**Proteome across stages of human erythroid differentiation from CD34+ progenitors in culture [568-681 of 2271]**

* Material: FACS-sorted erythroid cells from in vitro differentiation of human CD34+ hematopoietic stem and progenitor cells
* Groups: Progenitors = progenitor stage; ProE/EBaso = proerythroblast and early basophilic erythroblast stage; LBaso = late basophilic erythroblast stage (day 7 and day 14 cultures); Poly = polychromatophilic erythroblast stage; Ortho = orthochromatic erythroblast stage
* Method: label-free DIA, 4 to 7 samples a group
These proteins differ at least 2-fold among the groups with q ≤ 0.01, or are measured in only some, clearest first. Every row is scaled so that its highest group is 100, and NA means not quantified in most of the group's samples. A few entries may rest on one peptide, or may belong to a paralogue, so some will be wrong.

| Gene | Name | Progenitors | ProE/EBaso | LBaso | Poly | Ortho |
| --- | --- | --- | --- | --- | --- | --- |
| GM2A | Ganglioside GM2 activator | 100 | 30 | 26 | 20 | 22 |
| REPIN1 | DNA-binding protein REPIN1 | 88 | 93 | 100 | 58 | 24 |
| TUT7 | Terminal uridylyltransferase 7 | 27 | 25 | 35 | 64 | 100 |
| ATP5IF1 | ATPase inhibitor, mitochondrial | 31 | 56 | 66 | 83 | 100 |
| CARS1 | Cysteine--tRNA ligase, cytoplasmic | 33 | 32 | 46 | 69 | 100 |
| CDCA2 | Cell division cycle-associated protein 2 | 31 | 49 | 70 | 100 | 49 |
| ANXA6 | Annexin A6 | 100 | 7 | 5 | 7 | 19 |
| AKR1B1 | Aldo-keto reductase family 1 member B1 | 100 | 44 | 38 | 27 | 27 |
| IDH2 | Isocitrate dehydrogenase [NADP], mitochondrial | 36 | 50 | 58 | 89 | 100 |
| TANK | TRAF family member-associated NF-kappa-B activator | 38 | 20 | 28 | 46 | 100 |
| SH3KBP1 | SH3 domain-containing kinase-binding protein 1 | 100 | 43 | 37 | 26 | 19 |
| TBC1D10A | TBC1 domain family member 10A | 100 | 59 | 44 | 23 | NA |
| VASP | Vasodilator-stimulated phosphoprotein | 100 | 43 | 36 | 31 | 36 |
| WDR43 | WD repeat-containing protein 43 | 100 | 93 | 87 | 49 | 31 |
| PLP2 | Proteolipid protein 2 | 100 | 35 | 31 | 31 | 33 |
| ASRGL1 | Isoaspartyl peptidase/L-asparaginase | 100 | 40 | 30 | 7 | NA |
| RFESD | Rieske domain-containing protein | 22 | 43 | 47 | 65 | 100 |
| ATP6V1A | V-type proton ATPase catalytic subunit A | 39 | 52 | 58 | 68 | 100 |
| DDX10 | Probable ATP-dependent RNA helicase DDX10 | 100 | 97 | 82 | 48 | 24 |
| WBP2 | WW domain-binding protein 2 | 34 | 40 | 46 | 63 | 100 |
| SYK | Tyrosine-protein kinase SYK | 100 | 59 | 55 | 48 | 29 |
| PPID | Peptidyl-prolyl cis-trans isomerase D | 99 | 100 | 80 | 60 | 34 |
| ATP2A3 | Sarcoplasmic/endoplasmic reticulum calcium ATPase 3 | 100 | 9 | 5 | 35 | 15 |
| JMY | Junction-mediating and -regulatory protein | 22 | 31 | 45 | 76 | 100 |
| DHCR24 | Delta(24)-sterol reductase | 100 | 59 | 49 | 27 | 25 |
| PNPLA8 | Calcium-independent phospholipase A2-gamma | 28 | 25 | 42 | 69 | 100 |
| GTF2H1 | General transcription factor IIH subunit 1 | 100 | 96 | 95 | 62 | 22 |
| FMNL1 | Formin-like protein 1 | 5 | 12 | 16 | 41 | 100 |
| PKLR | Pyruvate kinase PKLR | 24 | 76 | 87 | 100 | 88 |
| SKA1 | SKA complex subunit 1 | 52 | 76 | 100 | 99 | 31 |
| MAP2K2 | Dual specificity mitogen-activated protein kinase kinase 2 | 38 | 78 | 91 | 93 | 100 |
| SLBP | Histone RNA hairpin-binding protein | 72 | 88 | 90 | 100 | 35 |
| DSC2 | Desmocollin-2 | 30 | 32 | 55 | 100 | 87 |
| H3-7 | Histone H3-7 | 29 | 26 | 34 | 55 | 100 |
| KLF1 | Krueppel-like factor 1 | 28 | 47 | 60 | 100 | 98 |
| SPN | Leukosialin | 100 | 78 | 67 | 52 | 36 |
| SESN3 | Sestrin-3 | 17 | NA | 18 | 41 | 100 |
| NOL8 | Nucleolar protein 8 | 100 | 97 | 78 | 64 | 27 |
| SRGAP2 | SLIT-ROBO Rho GTPase-activating protein 2 | 33 | 26 | 36 | 70 | 100 |
| SGTB | Small glutamine-rich tetratricopeptide repeat-containing protein beta | 100 | 12 | NA | NA | NA |
| ERO1A | ERO1-like protein alpha | 100 | 51 | 38 | 34 | 29 |
| NHERF1 | Na(+)/H(+) exchange regulatory cofactor NHE-RF1 | 100 | 63 | 54 | 39 | 29 |
| FAS | Tumor necrosis factor receptor superfamily member 6 | 29 | 56 | 71 | 88 | 100 |
| FKBP11 | Peptidyl-prolyl cis-trans isomerase FKBP11 | 100 | 40 | 33 | 20 | 23 |
| NUDT4 | Diphosphoinositol polyphosphate phosphohydrolase 2 | 32 | 49 | 73 | 91 | 100 |
| PFKM | ATP-dependent 6-phosphofructokinase, muscle type | 30 | 37 | 49 | 77 | 100 |
| FAM3C | Protein FAM3C | 100 | 88 | 71 | 42 | 27 |
| UBE2B | Ubiquitin-conjugating enzyme E2 B | 32 | 36 | 38 | 54 | 100 |
| NDE1 | Nuclear distribution protein nudE homolog 1 | 36 | 45 | 57 | 84 | 100 |
| THBS1 | Thrombospondin-1 | 100 | 8 | 11 | 16 | 42 |
| CLIC2 | Chloride intracellular channel protein 2 | 31 | 47 | 44 | 48 | 100 |
| PTGS1 | Prostaglandin G/H synthase 1 | 100 | 24 | 24 | 29 | 35 |
| ARHGAP19 | Rho GTPase-activating protein 19 | 30 | 62 | 78 | 100 | NA |
| RRP1 | Ribosomal RNA processing protein 1 homolog A | 100 | 86 | 71 | 45 | 34 |
| SPINT2 | Kunitz-type protease inhibitor 2 | 71 | 100 | 78 | 44 | 21 |
| LSG1 | Large subunit GTPase 1 homolog | 100 | 84 | 73 | 50 | 32 |
| TOP3A | DNA topoisomerase 3-alpha | 93 | 100 | 100 | 96 | 34 |
| MKRN1 | E3 ubiquitin-protein ligase makorin-1 | 28 | 30 | 32 | 40 | 100 |
| IMPA2 | Inositol monophosphatase 2 | 22 | 39 | 58 | 96 | 100 |
| RO60 | RNA-binding protein RO60 | 37 | 52 | 60 | 70 | 100 |
| TWF2 | Twinfilin-2 | 100 | 47 | 41 | 34 | 30 |
| NDFIP2 | NEDD4 family-interacting protein 2 | 85 | 100 | 86 | 30 | 9 |
| H2AC21 | Histone H2A type 2-B | 20 | 22 | 33 | 89 | 100 |
| BCL2L11 | Bcl-2-like protein 11 | 30 | 28 | 35 | 69 | 100 |
| SRFBP1 | Serum response factor-binding protein 1 | 95 | 100 | 83 | 56 | 30 |
| AAK1 | AP2-associated protein kinase 1 | 55 | 32 | 29 | 33 | 100 |
| DLGAP5 | Disks large-associated protein 5 | 36 | 61 | 77 | 100 | 38 |
| PWP2 | Periodic tryptophan protein 2 homolog | 100 | 100 | 80 | 58 | 32 |
| GRAMD4 | GRAM domain-containing protein 4 | 25 | 15 | 10 | 6 | 100 |
| IFITM3 | Interferon-induced transmembrane protein 3 | 97 | 100 | 80 | 31 | 22 |
| UBAP2 | Ubiquitin-associated protein 2 | 91 | 100 | 88 | 63 | 34 |
| FAM117A | Protein FAM117A | 33 | 35 | 68 | 100 | 85 |
| SKA3 | Spindle and kinetochore-associated protein 3 | 72 | 83 | 94 | 100 | 32 |
| FCGR2A | Low affinity immunoglobulin gamma Fc region receptor II-a | 100 | 22 | 13 | NA | NA |
| PKM | Isoform of P14618, Pyruvate kinase | 100 | 30 | 24 | 42 | 55 |
| GPATCH4 | G patch domain-containing protein 4 | 100 | 94 | 62 | 24 | NA |
| NAP1L5 | Nucleosome assembly protein 1-like 5 | 22 | 37 | 50 | 61 | 100 |
| PBK | Lymphokine-activated killer T-cell-originated protein kinase | 31 | 65 | 79 | 100 | 57 |
| MSN | Moesin | 100 | 48 | 43 | 35 | 32 |
| CTSS | Cathepsin S | 100 | 15 | 13 | NA | NA |
| RAPH1 | Ras-associated and pleckstrin homology domains-containing protein 1 | 22 | 26 | 38 | 67 | 100 |
| RRN3 | RNA polymerase I-specific transcription initiation factor RRN3 | 100 | 50 | 38 | 14 | NA |
| RMDN3 | Regulator of microtubule dynamics protein 3 | 32 | 53 | 70 | 88 | 100 |
| SPIN1 | Spindlin-1 | 48 | 100 | 8 | 11 | 6 |
| CIAO3 | Cytosolic iron-sulfur assembly component 3 | 69 | 65 | 71 | 100 | 14 |
| AP2A2 | AP-2 complex subunit alpha-2 | 32 | 43 | 51 | 74 | 100 |
| NGDN | Neuroguidin | 100 | 93 | 81 | 60 | 32 |
| YIPF6 | Protein YIPF6 | 29 | 41 | 49 | 57 | 100 |
| PHC2 | Polyhomeotic-like protein 2 | 26 | 33 | 29 | 28 | 100 |
| ARHGEF12 | Rho guanine nucleotide exchange factor 12 | 31 | 32 | 46 | 69 | 100 |
| SH3BGRL2 | SH3 domain-binding glutamic acid-rich-like protein 2 | 33 | 46 | 55 | 71 | 100 |
| DCAF6 | DDB1- and CUL4-associated factor 6 | 29 | 48 | 59 | 74 | 100 |
| SP2 | Transcription factor Sp2 | 25 | 31 | 49 | 75 | 100 |
| PGM1 | Phosphoglucomutase-1 | 100 | 21 | 17 | 20 | 63 |
| DCTPP1 | dCTP pyrophosphatase 1 | 100 | 83 | 62 | 45 | 24 |
| CD151 | CD151 antigen | 100 | 78 | 70 | 33 | 20 |
| BCAM | Basal cell adhesion molecule | NA | NA | 8 | 49 | 100 |
| MTMR4 | Phosphatidylinositol-3,5-bisphosphate 3-phosphatase MTMR4 | 29 | 24 | 28 | 41 | 100 |
| GOT1 | Aspartate aminotransferase, cytoplasmic | 36 | 42 | 45 | 55 | 100 |
| ACAP1 | Arf-GAP with coiled-coil, ANK repeat and PH domain-containing protein 1 | 100 | 53 | 45 | 36 | 16 |
| TIMM17B | Mitochondrial import inner membrane translocase subunit Tim17-B | 86 | 100 | 88 | 24 | 15 |
| SLC6A8 | Sodium- and chloride-dependent creatine transporter 1 | 19 | 66 | 80 | 100 | 74 |
| LIG3 | DNA ligase 3 | 100 | 90 | 76 | 59 | 36 |
| NSA2 | Ribosome biogenesis protein NSA2 homolog | 100 | 70 | 52 | 35 | 22 |
| ESPN | Espin | 26 | 71 | 78 | 100 | 89 |
| MINPP1 | Multiple inositol polyphosphate phosphatase 1 | 34 | 53 | 65 | 90 | 100 |
| EML3 | Echinoderm microtubule-associated protein-like 3 | 100 | 56 | 47 | 36 | 24 |
| PREPL | Prolyl endopeptidase-like | 98 | 100 | 87 | 42 | 21 |
| ATP2B4 | Plasma membrane calcium-transporting ATPase 4 | 40 | 69 | 93 | 100 | 80 |
| RCL1 | RNA 3'-terminal phosphate cyclase-like protein | 99 | 100 | 92 | 65 | 34 |
| MCMBP | Mini-chromosome maintenance complex-binding protein | 100 | 94 | 81 | 61 | 31 |
| UGDH | UDP-glucose 6-dehydrogenase | 100 | 43 | 33 | 24 | 52 |
| PNO1 | RNA-binding protein PNO1 | 85 | 100 | 99 | 59 | 22 |
| ARF4 | ADP-ribosylation factor 4 | 37 | 41 | 48 | 66 | 100 |